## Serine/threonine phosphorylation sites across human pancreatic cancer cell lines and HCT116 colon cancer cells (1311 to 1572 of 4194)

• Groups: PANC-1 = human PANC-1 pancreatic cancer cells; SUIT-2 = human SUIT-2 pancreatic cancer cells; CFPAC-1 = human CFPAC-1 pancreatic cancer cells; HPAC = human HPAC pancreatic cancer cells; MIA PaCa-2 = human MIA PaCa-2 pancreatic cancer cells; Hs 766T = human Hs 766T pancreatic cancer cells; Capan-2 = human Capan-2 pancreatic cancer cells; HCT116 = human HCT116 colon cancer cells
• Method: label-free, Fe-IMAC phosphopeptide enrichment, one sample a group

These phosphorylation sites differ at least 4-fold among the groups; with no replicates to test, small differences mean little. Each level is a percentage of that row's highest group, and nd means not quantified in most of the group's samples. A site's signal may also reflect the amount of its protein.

gene_name	site	accession	description	PANC-1	SUIT-2	CFPAC-1	HPAC	MIA PaCa-2	Hs 766T	Capan-2	HCT116
NAB2	S171	Q15742	NGFI-A-binding protein 2	11	8	7	14	nd	nd	nd	100
SH3KBP1	S230	Q96B97	SH3 domain-containing kinase-binding protein 1	42	18	61	22	30	89	100	37
CRYBG1	S483	Q9Y4K1	Beta/gamma crystallin domain-containing protein 1	100	2	44	8	nd	8	22	8
BAZ1B	S1468	Q9UIG0	Tyrosine-protein kinase BAZ1B	100	71	24	65	65	77	89	98
ENPEP	S9	Q07075	Glutamyl aminopeptidase	nd	nd	12	nd	nd	100	nd	5
OBSCN	S136	Q5VST9	Obscurin	100	23	nd	37	18	nd	21	19
PHC3	S616	Q8NDX5	Polyhomeotic-like protein 3	35	28	24	41	38	19	77	100
ERCC5	S526	P28715	DNA excision repair protein ERCC-5	16	59	27	62	49	71	100	25
TRAM1	S365	Q15629	Translocating chain-associated membrane protein 1	52	53	100	32	34	80	47	19
THRAP3	S575	Q9Y2W1	Thyroid hormone receptor-associated protein 3	33	15	37	20	31	73	25	100
MAP4	S280	P27816	Microtubule-associated protein 4	100	66	20	24	47	32	13	67
PRKAB1	S108	Q9Y478	5'-AMP-activated protein kinase subunit beta-1	100	41	55	14	27	22	26	34
ANXA1	S37	P04083	Annexin A1	21	27	100	52	73	56	37	54
EGFR	S1081	P00533	Epidermal growth factor receptor	18	26	10	nd	100	34	16	nd
ALDOA	S46	P04075	Fructose-bisphosphate aldolase A	22	11	100	23	11	38	18	16
ALDOA	S39	P04075	Fructose-bisphosphate aldolase A	53	19	100	33	19	33	52	22
EPS8L2	T303	Q9H6S3	Epidermal growth factor receptor kinase substrate 8-like protein 2	3	nd	38	29	31	nd	100	nd
EIF4ENIF1	S78	Q9NRA8	Eukaryotic translation initiation factor 4E transporter	39	32	26	73	29	59	22	100
POLR1F	S316 and/or S328	Q3B726	DNA-directed RNA polymerase I subunit RPA43	23	95	27	43	67	100	74	87
UBE2O	S87 and/or S89	Q9C0C9	(E3-independent) E2 ubiquitin-conjugating enzyme	53	33	15	25	48	26	26	100
ORC6	T195	Q9Y5N6	Origin recognition complex subunit 6	nd	56	18	nd	47	53	44	100
RTN4	S184	Q9NQC3	Reticulon-4	nd	38	100	5	29	25	nd	22
RTN4	S181	Q9NQC3	Reticulon-4	97	38	100	39	29	25	18	22
POU2F1	S448	P14859	POU domain, class 2, transcription factor 1	25	56	37	51	63	58	100	59
CAPRIN2	S566	Q6IMN6	Caprin-2	nd	100	3	nd	nd	44	nd	7
SCRIB	S1508	Q14160	Protein scribble homolog	42	46	46	39	nd	100	46	19
FMNL1	S624	O95466	Formin-like protein 1	nd	nd	100	nd	54	nd	2	nd
MVP	S873	Q14764	Major vault protein	64	10	nd	nd	51	100	67	31
MAPK3	T202 and/or Y204	P27361	Mitogen-activated protein kinase 3	11	19	100	24	15	46	38	23
CTNND1	T201	O60716	Catenin delta-1	9	nd	52	28	6	21	100	12
RSF1	S622	Q96T23	Remodeling and spacing factor 1	92	100	19	77	63	43	76	28
MICAL1	S617	Q8TDZ2	[F-actin]-monooxygenase MICAL1	100	48	10	26	nd	13	11	25
BAIAP2L1	S331	Q9UHR4	BAR/IMD domain-containing adapter protein 2-like 1	42	17	46	100	24	6	67	44
BCLAF1	S183	Q9NYF8	Bcl-2-associated transcription factor 1	16	60	16	26	77	100	41	22
DPYSL2	T521	Q16555	Dihydropyrimidinase-related protein 2	46	53	10	26	nd	100	nd	38
PUM1	S229	Q14671	Pumilio homolog 1	22	100	11	18	12	18	14	nd
HIRIP3	S196 and/or S199	Q9BW71	HIRA-interacting protein 3	33	19	39	24	51	40	100	34
FLNA	S1459	P21333	Filamin-A	44	30	100	51	25	24	11	15
VCL	S721	P18206	Vinculin	41	52	100	35	17	39	21	3
SPAG9	S203	O60271	C-Jun-amino-terminal kinase-interacting protein 4	100	74	56	37	16	44	35	17
SYNE2	S6361	Q8WXH0	Nesprin-2	nd	17	100	nd	4	7	19	nd
PPP1R12A	S910	O14974	Protein phosphatase 1 regulatory subunit 12A	nd	34	31	41	100	51	14	8
VCL	S288	P18206	Vinculin	100	56	11	nd	nd	15	6	12
KRT8	S21	P05787	Keratin, type II cytoskeletal 8	44	28	100	74	30	28	35	20
C6orf132	S1011	Q5T0Z8	Uncharacterized protein C6orf132	8	nd	39	100	nd	5	46	12
OSBPL3	S251	Q9H4L5	Oxysterol-binding protein-related protein 3	23	46	100	73	87	41	61	18
AFAP1L1	S329	Q8TED9	Actin filament-associated protein 1-like 1	27	17	9	nd	nd	100	nd	nd
EPS8L2	S459	Q9H6S3	Epidermal growth factor receptor kinase substrate 8-like protein 2	100	7	nd	nd	nd	nd	42	17
COL17A1	S85 and/or S93	Q9UMD9	Collagen alpha-1(XVII) chain	nd	18	23	15	nd	100	13	nd
RTN4	S182	Q9NQC3	Reticulon-4	100	3	9	40	nd	nd	19	nd
CAMK2D/CAMK2A	T287	Q13557	Calcium/calmodulin-dependent protein kinase type II subunit delta	34	17	49	28	11	100	25	16
SEMA4B	S793	Q9NPR2	Semaphorin-4B	100	16	nd	nd	43	12	nd	nd
SRSF8	S158	Q9BRL6	Serine/arginine-rich splicing factor 8	31	36	35	nd	34	23	56	100
SHANK2	S422	Q9UPX8	SH3 and multiple ankyrin repeat domains protein 2	nd	nd	nd	nd	100	17	nd	nd
PABPN1/BCL2L2	S150	Q86U42	Polyadenylate-binding protein 2	41	53	24	36	59	39	74	100
ADD3	S681	Q9UEY8	Gamma-adducin	13	33	50	60	26	30	100	29
MARCKSL1	T85	P49006	MARCKS-related protein	64	100	28	14	30	38	18	44
MAP7	S202	Q14244	Ensconsin	nd	17	17	53	nd	nd	41	100
CDV3	S107	Q9UKY7	Protein CDV3 homolog	49	29	12	11	100	35	29	28
LIG3	S210	P49916	DNA ligase 3	40	nd	6	nd	100	52	39	73
AHNAK2	S3408	Q8IVF2	Protein AHNAK2	100	34	46	6	24	5	nd	nd
MAGED2	S247	Q9UNF1	Melanoma-associated antigen D2	100	51	12	3	34	90	12	62
ARAF	S157	P10398	Serine/threonine-protein kinase A-Raf	27	20	100	25	39	24	50	nd
BICC1	S836	Q9H694	Protein bicaudal C homolog 1	nd	100	74	nd	5	nd	nd	nd
APC	T1438	P25054	Adenomatous polyposis coli protein	24	44	22	30	44	71	45	100
ABLIM3	S373	O94929	Actin-binding LIM protein 3	100	nd	23	100	6	11	56	6
SIRPB2	S317	Q5JXA9	Signal-regulatory protein beta-2	56	37	40	53	23	100	41	22
WNK1	S1978	Q9H4A3	Serine/threonine-protein kinase WNK1	43	100	20	49	24	19	29	50
POP1	S729	Q99575	Ribonucleases P/MRP protein subunit POP1	nd	100	nd	nd	nd	35	18	nd
HNRNPUL2	T165	Q1KMD3	Heterogeneous nuclear ribonucleoprotein U-like protein 2	48	43	94	64	100	22	47	27
CDC42EP3	S108	Q9UKI2	Cdc42 effector protein 3	nd	100	35	63	25	6	6	16
COPB2	S859	P35606	Coatomer subunit beta'	100	60	43	29	20	48	60	38
FKBP3	S36	Q00688	Peptidyl-prolyl cis-trans isomerase FKBP3	24	25	100	6	19	15	40	11
LIMCH1	T215	Q9UPQ0	LIM and calponin homology domains-containing protein 1	nd	nd	27	20	100	nd	12	nd
CEP170	S1112	Q5SW79	Centrosomal protein of 170 kDa	50	43	27	17	36	100	35	18
MTFR1L	S238	Q9H019	Mitochondrial fission regulator 1-like	100	23	17	30	64	6	5	3
LARP1	S1056	Q6PKG0	La-related protein 1	72	100	56	98	35	58	23	55
CCDC86	S110	Q9H6F5	Coiled-coil domain-containing protein 86	35	35	24	28	34	14	18	100
CDK1/CDK2/CDK3	Y15	P06493	Cyclin-dependent kinase 1	29	54	27	25	100	60	63	71
PROSER2	S312	Q86WR7	Proline and serine-rich protein 2	nd	30	100	nd	45	14	17	30
AHNAK	S5031	Q09666	Neuroblast differentiation-associated protein AHNAK	38	16	46	48	35	100	19	2
RICTOR	S1385 and/or S1388	Q6R327	Rapamycin-insensitive companion of mTOR	37	31	51	100	19	28	34	11
PALLD	S1101 and/or S1104	Q8WX93	Palladin	<1	6	2	12	7	49	2	100
MYO9B	S1992	Q13459	Unconventional myosin-IXb	100	nd	nd	nd	35	59	54	15
SH3BP5L	S362	Q7L8J4	SH3 domain-binding protein 5-like	100	20	80	86	27	61	47	36
PTPN14	S642	Q15678	Tyrosine-protein phosphatase non-receptor type 14	100	16	64	49	36	nd	nd	13
ACACA	S29	Q13085	Acetyl-CoA carboxylase 1	62	100	28	59	48	13	28	16
RBBP6	S873	Q7Z6E9	E3 ubiquitin-protein ligase RBBP6	83	42	75	41	42	23	39	100
ERRFI1	T127	Q9UJM3	ERBB receptor feedback inhibitor 1	100	24	4	5	3	nd	9	74
PLA2G4A	S437	P47712	Cytosolic phospholipase A2	nd	nd	nd	100	2	nd	60	nd
MAP1B	S937	P46821	Microtubule-associated protein 1B	92	34	100	17	nd	10	6	11
DSP	S2209	P15924	Desmoplakin	nd	24	43	49	4	38	100	67
SPECC1	S55	Q5M775	Cytospin-B	100	31	nd	nd	nd	nd	nd	18
C6orf132	T389	Q5T0Z8	Uncharacterized protein C6orf132	nd	nd	37	100	nd	3	45	nd
ARFIP1	S5	P53367	Arfaptin-1	27	50	100	46	19	15	41	32
FAM120A/FAM120A2P	S383	Q9NZB2	Constitutive coactivator of PPAR-gamma-like protein 1	39	100	61	96	68	59	43	19
BIN1	S296	O00499	Myc box-dependent-interacting protein 1	67	100	nd	8	65	12	72	85
AMOTL2	S759	Q9Y2J4	Angiomotin-like protein 2	11	15	47	15	100	23	14	11
PDLIM5	S362	Q96HC4	PDZ and LIM domain protein 5	nd	10	100	nd	nd	nd	nd	39
KLF3	S92	P57682	Krueppel-like factor 3	3	20	52	100	17	19	47	11
TNKS1BP1	S691	Q9C0C2	182 kDa tankyrase-1-binding protein	38	34	75	35	58	100	26	22
VCL	S346	P18206	Vinculin	8	9	100	30	4	40	23	3
KIAA1671	T1059	Q9BY89	Uncharacterized protein KIAA1671	25	18	38	32	10	100	13	18
SLC25A44	S311	Q96H78	Solute carrier family 25 member 44	14	24	7	14	20	15	59	100
STIM1	S618	Q13586	Stromal interaction molecule 1	100	31	87	nd	nd	22	nd	14
LRCH4	S25	O75427	Leucine-rich repeat and calponin homology domain-containing protein 4	50	35	100	54	nd	51	38	24
RALGPS2	S308	Q86X27	Ras-specific guanine nucleotide-releasing factor RalGPS2	nd	27	44	100	24	nd	92	24
AHNAK	S5448	Q09666	Neuroblast differentiation-associated protein AHNAK	100	28	40	50	68	26	23	nd
CARMIL1	S1360	Q5VZK9	F-actin-uncapping protein LRRC16A	2	56	100	77	24	23	43	24
PARP4	T101	Q9UKK3	Protein mono-ADP-ribosyltransferase PARP4	58	4	82	9	19	67	100	9
ENAH	S508	Q8N8S7	Protein enabled homolog	nd	65	78	100	6	nd	87	36
ITSN2	S884	Q9NZM3	Intersectin-2	100	23	57	17	58	31	56	28
KRT18	S100	P05783	Keratin, type I cytoskeletal 18	37	21	29	100	32	15	31	12
SORBS2	S259	O94875	Sorbin and SH3 domain-containing protein 2	nd	nd	27	100	2	30	4	nd
PCBP1	S262	Q15365	Poly(rC)-binding protein 1	100	5	8	51	46	nd	nd	nd
PDS5B	S1283	Q9NTI5	Sister chromatid cohesion protein PDS5 homolog B	56	42	12	16	69	100	48	22
RB1	T373	P06400	Retinoblastoma-associated protein	16	36	4	17	35	100	41	12
ESF1	S198	Q9H501	ESF1 homolog	57	38	18	25	100	64	48	99
GAPDH	T184	P04406	Glyceraldehyde-3-phosphate dehydrogenase	51	91	67	41	26	32	100	23
RSF1	S570	Q96T23	Remodeling and spacing factor 1	77	91	18	66	100	65	49	65
PML	S403	P29590	Protein PML	50	34	100	33	46	53	82	19
H1-2	S2	P16403	Histone H1.2	26	12	21	100	35	42	65	34
FASN	S974	P49327	Fatty acid synthase	67	46	nd	78	8	nd	nd	100
AKAP12	S514	Q02952	A-kinase anchor protein 12	88	81	14	nd	70	nd	11	100
EHBP1	S1058	Q8NDI1	EH domain-binding protein 1	7	38	100	22	9	11	17	nd
CDC20	S41	Q12834	Cell division cycle protein 20 homolog	26	45	17	11	84	100	32	58
PHACTR4	S628	Q8IZ21	Phosphatase and actin regulator 4	100	30	30	26	16	23	18	11
PALLD	S766	Q8WX93	Palladin	10	14	nd	35	12	100	nd	43
ECE1	S36	P42892	Endothelin-converting enzyme 1	81	16	nd	nd	37	100	32	10
NDRG2	T330	Q9UN36	Protein NDRG2	nd	27	10	9	4	nd	100	54
SH3BP4	S246	Q9P0V3	SH3 domain-binding protein 4	70	19	25	46	nd	100	31	36
HTATSF1	S481	O43719	17S U2 SnRNP complex component HTATSF1	nd	8	nd	52	48	100	48	nd
EVA1A	S114	Q9H8M9	Protein eva-1 homolog A	4	nd	6	7	100	nd	7	8
AJUBA	S230	Q96IF1	LIM domain-containing protein ajuba	nd	19	28	80	31	100	nd	nd
SPTAN1	S1217	Q13813	Spectrin alpha chain, non-erythrocytic 1	34	100	84	84	23	20	60	16
SQSTM1	S361	Q13501	Sequestosome-1	14	6	100	9	15	nd	18	3
NMNAT1	S117	Q9HAN9	Nicotinamide/nicotinic acid mononucleotide adenylyltransferase 1	30	46	7	24	55	96	55	100
PTK2B	T765	Q14289	Protein-tyrosine kinase 2-beta	nd	nd	99	100	12	6	36	nd
EPB41L1	S564	Q9H4G0	Band 4.1-like protein 1	nd	14	nd	14	2	100	nd	nd
MAP3K2	S239	Q9Y2U5	Mitogen-activated protein kinase kinase kinase 2	67	48	100	48	20	33	68	40
GIGYF2	S30	Q6Y7W6	GRB10-interacting GYF protein 2	30	44	45	56	17	100	47	33
NOLC1	T607 and/or T610	Q14978	Nucleolar and coiled-body phosphoprotein 1	nd	25	17	7	30	40	25	100
KRT18	S31	P05783	Keratin, type I cytoskeletal 18	39	25	46	100	55	52	nd	8
DDX24	S295	Q9GZR7	ATP-dependent RNA helicase DDX24	46	70	46	22	nd	63	nd	100
STK10	S514	O94804	Serine/threonine-protein kinase 10	34	43	100	20	28	65	39	nd
NUFIP1	S338 and/or S340 and/or S342	Q9UHK0	FMR1-interacting protein NUFIP1	21	37	nd	nd	72	76	52	100
CBX3	S93	Q13185	Chromobox protein homolog 3	21	57	44	62	55	85	100	88
FKBP15	S311	Q5T1M5	FK506-binding protein 15	100	58	29	48	30	77	54	13
NPM1	S260	P06748	Nucleophosmin	46	22	100	16	59	30	17	30
ZNF185	T513 and/or S519	O15231	Zinc finger protein 185	18	nd	61	100	31	26	30	9
PLEKHA7	S612	Q6IQ23	Pleckstrin homology domain-containing family A member 7	8	nd	33	24	12	3	100	5
RIN2	S366	Q8WYP3	Ras and Rab interactor 2	6	46	nd	nd	nd	100	nd	nd
SUPT6H	S73 and/or S75 and/or S78	Q7KZ85	Transcription elongation factor SPT6	12	nd	19	38	26	nd	24	100
RPS6KA3	S715	P51812	Ribosomal protein S6 kinase alpha-3	84	70	100	42	19	42	77	23
SH3KBP1	S509 and/or S511	Q96B97	SH3 domain-containing kinase-binding protein 1	98	14	100	35	26	9	98	45
ITPRID2	S759	P28290	Protein ITPRID2	29	100	95	nd	23	nd	nd	37
FOXL2	S33	P58012	Forkhead box protein L2	14	100	nd	nd	nd	nd	nd	nd
MCM4	S120	P33991	DNA replication licensing factor MCM4	16	25	nd	nd	37	58	54	100
ZNF609	S842	O15014	Zinc finger protein 609	nd	21	32	47	46	47	100	59
ZNF609	S846 and/or S849	O15014	Zinc finger protein 609	30	21	32	47	46	47	100	59
TJP2	T925	Q9UDY2	Tight junction protein 2	11	19	53	100	60	nd	nd	nd
SAFB	S604	Q15424	Scaffold attachment factor B1	33	40	100	13	18	10	24	28
TRIP6	S92	Q15654	Thyroid receptor-interacting protein 6	nd	nd	nd	27	77	100	65	23
DNM1L	S616	O00429	Dynamin-1-like protein	77	100	22	29	84	98	58	53
IRS2	S620	Q9Y4H2	Insulin receptor substrate 2	11	66	41	100	nd	91	41	nd
DLG5	S1263	Q8TDM6	Disks large homolog 5	35	24	nd	nd	41	100	57	23
PARD3	S174	Q8TEW0	Partitioning defective 3 homolog	28	32	100	23	28	13	36	6
CDCP1	S797	Q9H5V8	CUB domain-containing protein 1	23	42	nd	56	nd	16	54	100
TSC22D4	S264	Q9Y3Q8	TSC22 domain family protein 4	64	19	21	100	49	nd	30	nd
TSC22D4	S260	Q9Y3Q8	TSC22 domain family protein 4	64	19	21	100	49	23	30	nd
TRIP10	S351	Q15642	Cdc42-interacting protein 4	73	nd	24	100	26	12	23	nd
PACS1	S528	Q6VY07	Phosphofurin acidic cluster sorting protein 1	8	7	nd	nd	nd	19	100	34
CARMIL1	S1291	Q5VZK9	F-actin-uncapping protein LRRC16A	nd	40	100	30	12	24	42	22
CCDC93	S305	Q567U6	Coiled-coil domain-containing protein 93	100	47	16	nd	62	nd	21	nd
STK26	S4	Q9P289	Serine/threonine-protein kinase 26	50	80	49	18	88	37	100	22
EHBP1L1	S310	Q8N3D4	EH domain-binding protein 1-like protein 1	94	nd	nd	100	57	74	60	16
MCRIP1	S21	C9JLW8	Mapk-regulated corepressor-interacting protein 1	93	42	48	22	71	58	100	67
ATAT1	S315	Q5SQI0	Alpha-tubulin N-acetyltransferase 1	55	25	100	14	nd	nd	9	nd
ABLIM1	S452	O14639	Actin-binding LIM protein 1	81	85	nd	nd	20	100	98	78
SARG	S532	Q9BW04	Specifically androgen-regulated gene protein	nd	nd	44	100	9	5	75	nd
FAM83D	S366 and/or S369	Q9H4H8	Protein FAM83D	33	100	15	13	64	82	35	35
FAM83D	S365	Q9H4H8	Protein FAM83D	33	100	15	13	39	49	35	35
EHBP1	S751	Q8NDI1	EH domain-binding protein 1	nd	100	56	13	25	26	39	8
MAP4	S624	P27816	Microtubule-associated protein 4	nd	100	7	11	20	nd	8	72
SSH1	S937	Q8WYL5	Protein phosphatase Slingshot homolog 1	79	24	43	22	35	100	25	35
EPS8	T317	Q12929	Epidermal growth factor receptor kinase substrate 8	12	5	100	82	15	nd	88	6
DST	S7510 and/or S7513	Q03001	Dystonin	100	94	94	32	42	24	15	21
PFKFB2	S466	O60825	6-phosphofructo-2-kinase/fructose-2,6-bisphosphatase 2	16	2	11	29	14	100	10	6
SCEL	S68	O95171	Sciellin	nd	nd	17	100	2	nd	17	nd
ACSS2	S267	Q9NR19	Acetyl-coenzyme A synthetase, cytoplasmic	23	34	64	51	12	72	100	88
PTPN14	S465	Q15678	Tyrosine-protein phosphatase non-receptor type 14	83	25	100	58	75	51	56	11
TNS1	S1281	Q9HBL0	Tensin-1	nd	nd	nd	nd	27	100	nd	13
RIPOR1	S351	Q6ZS17	Rho family-interacting cell polarization regulator 1	42	71	17	10	100	94	32	nd
CDK11B	S589 and/or T595	P21127	Cyclin-dependent kinase 11B	38	100	29	44	46	21	34	50
CAVIN1	S300	Q6NZI2	Caveolae-associated protein 1	13	nd	nd	nd	92	100	nd	nd
WDR44	S50	Q5JSH3	WD repeat-containing protein 44	100	13	55	22	14	14	21	35
KIAA0930	S324	Q6ICG6	Uncharacterized protein KIAA0930	39	100	nd	30	19	16	31	97
TACC2	S2317	O95359	Transforming acidic coiled-coil-containing protein 2	100	100	56	64	21	48	56	51
SAC3D1	S402	A6NKF1	SAC3 domain-containing protein 1	20	30	42	34	63	76	40	100
ISCU	S29	Q9H1K1	Iron-sulfur cluster assembly enzyme ISCU	100	21	36	27	nd	10	19	26
TP53BP1	T321	Q12888	TP53-binding protein 1	100	27	54	53	nd	23	51	nd
HUWE1	S1395	Q7Z6Z7	E3 ubiquitin-protein ligase HUWE1	82	63	64	75	50	63	100	21
YEATS2	S367	Q9ULM3	YEATS domain-containing protein 2	36	72	23	30	26	38	24	100
SOWAHC	S213	Q53LP3	Ankyrin repeat domain-containing protein SOWAHC	93	61	95	100	22	12	18	23
TNKS1BP1	S1029	Q9C0C2	182 kDa tankyrase-1-binding protein	18	20	100	17	24	45	20	16
PLEKHA6	S443	Q9Y2H5	Pleckstrin homology domain-containing family A member 6	nd	6	nd	nd	nd	nd	100	nd
ALKBH5	S64 and/or S69	Q6P6C2	RNA demethylase ALKBH5	48	47	21	31	64	36	43	100
NFATC2	S110	Q13469	Nuclear factor of activated T-cells, cytoplasmic 2	nd	nd	9	9	nd	100	2	nd
ARHGAP17	S575	Q68EM7	Rho GTPase-activating protein 17	83	67	35	13	81	100	27	14
TANC1	S270	Q9C0D5	Protein TANC1	56	nd	20	49	nd	100	nd	nd
SVIL	S707	O95425	Supervillin	28	13	17	25	21	100	70	nd
EZR/MSN/RDX	T567	P15311	Ezrin	21	10	nd	65	22	55	100	27
ARHGEF1	S863	Q92888	Rho guanine nucleotide exchange factor 1	12	16	100	nd	nd	25	35	47
MYO18A	S1070	Q92614	Unconventional myosin-XVIIIa	23	nd	100	nd	31	4	31	nd
FOXA1	S331	P55317	Hepatocyte nuclear factor 3-alpha	nd	18	25	100	6	6	16	nd
EPB41L2	S614	O43491	Band 4.1-like protein 2	89	100	9	3	75	24	9	nd
CRIP2	S115	P52943	Cysteine-rich protein 2	60	nd	79	nd	23	100	30	26
TNKS1BP1	S1138	Q9C0C2	182 kDa tankyrase-1-binding protein	45	36	94	52	57	100	80	21
ARHGAP29	S499	Q52LW3	Rho GTPase-activating protein 29	2	17	8	11	19	100	nd	36
S100A11	S6	P31949	Protein S100-A11	nd	nd	38	100	nd	45	nd	10
MORC2	S739	Q9Y6X9	ATPase MORC2	51	41	58	100	nd	nd	32	25
STARD13	S133	Q9Y3M8	StAR-related lipid transfer protein 13	48	64	nd	70	100	32	28	9
NDRG2	S332	Q9UN36	Protein NDRG2	nd	96	45	30	4	nd	100	76
PTGES3	S113	Q15185	Prostaglandin E synthase 3	100	63	70	100	83	16	24	54
BCL2L12	S158	Q9HB09	Bcl-2-like protein 12	100	42	19	37	46	35	71	70
C2orf49	S189	Q9BVC5	Ashwin	100	50	17	48	22	19	41	89
CAD	S1900	P27708	Multifunctional protein CAD	100	63	nd	19	28	24	14	44
SLC4A4	S245	Q9Y6R1	Electrogenic sodium bicarbonate cotransporter 1	nd	6	100	nd	nd	nd	nd	nd
EGFR	S1166	P00533	Epidermal growth factor receptor	34	nd	6	6	50	79	100	21
ARHGAP29	S1029	Q52LW3	Rho GTPase-activating protein 29	77	100	23	nd	44	84	nd	nd
EIF4G1	S1194	Q04637	Eukaryotic translation initiation factor 4 gamma 1	29	50	7	13	20	49	51	100
PLEKHA7	S903	Q6IQ23	Pleckstrin homology domain-containing family A member 7	7	5	39	44	6	nd	100	4
PEG10	S252	Q86TG7	Retrotransposon-derived protein PEG10	8	21	100	86	nd	nd	nd	nd
ITPRID2	S300	P28290	Protein ITPRID2	26	100	8	10	8	11	17	39
CCNL2	S369	Q96S94	Cyclin-L2	27	44	20	71	69	41	36	100
PPA2	S317	Q9H2U2	Inorganic pyrophosphatase 2, mitochondrial	100	nd	98	nd	25	34	71	86
CLDN3	S199	O15551	Claudin-3	nd	nd	100	21	nd	nd	17	nd
HCFC1	S2020	P51610	Host cell factor 1	15	42	13	16	100	3	34	58
CNNM3	S700	Q8NE01	Metal transporter CNNM3	72	60	100	45	18	12	27	17
LSR	S467	Q86X29	Lipolysis-stimulated lipoprotein receptor	nd	nd	32	100	nd	nd	22	53
MISP	S471	Q8IVT2	Mitotic interactor and substrate of PLK1	nd	20	100	65	1	2	6	14
MAP2	S833	P11137	Microtubule-associated protein 2	10	nd	7	nd	nd	100	nd	nd
WASHC2A/WASHC2C	S333	Q641Q2	WASH complex subunit 2A	43	65	33	15	43	100	31	24
PSMF1	S252	Q92530	Proteasome inhibitor PI31 subunit	44	33	14	58	49	49	25	100
MAP4	S358	P27816	Microtubule-associated protein 4	100	61	14	16	63	63	24	37
FLNA	S1533	P21333	Filamin-A	30	23	100	24	15	34	8	9
ATXN2	S758	Q99700	Ataxin-2	100	86	25	12	41	38	31	32
MPRIP	S220	Q6WCQ1	Myosin phosphatase Rho-interacting protein	20	98	69	50	100	64	33	15
FCHO2	S387	Q0JRZ9	F-BAR domain only protein 2	51	69	100	95	34	62	29	4
TBC1D4	S591	O60343	TBC1 domain family member 4	3	6	nd	5	39	100	42	25
CARMIL1	S1094	Q5VZK9	F-actin-uncapping protein LRRC16A	nd	52	100	26	13	nd	29	9
MTCL2	S1541	O94964	Microtubule cross-linking factor 2	100	20	15	nd	6	20	nd	23
RB1	S811	P06400	Retinoblastoma-associated protein	9	25	5	8	46	100	48	10
TBC1D10B	S132	Q4KMP7	TBC1 domain family member 10B	70	55	100	25	57	41	65	47
TJP3	S854	O95049	Tight junction protein ZO-3	nd	nd	52	nd	6	nd	100	7
PNPLA2	S404	Q96AD5	Patatin-like phospholipase domain-containing protein 2	100	26	45	26	19	9	17	28
NUMB	S194	P49757	Protein numb homolog	26	17	100	19	18	11	15	nd
SAMHD1	T21	Q9Y3Z3	Deoxynucleoside triphosphate triphosphohydrolase SAMHD1	26	100	13	9	27	74	9	35
FAM83B	S764	Q5T0W9	Protein FAM83B	nd	nd	100	8	nd	nd	12	7
IRF2BPL	S657 and/or S659 and/or S662	Q9H1B7	Probable E3 ubiquitin-protein ligase IRF2BPL	29	40	27	20	18	27	51	100
ERBB2	T1166	P04626	Receptor tyrosine-protein kinase erbB-2	21	5	100	95	36	nd	nd	35
MAP2	S1786	P11137	Microtubule-associated protein 2	77	nd	25	5	35	100	35	69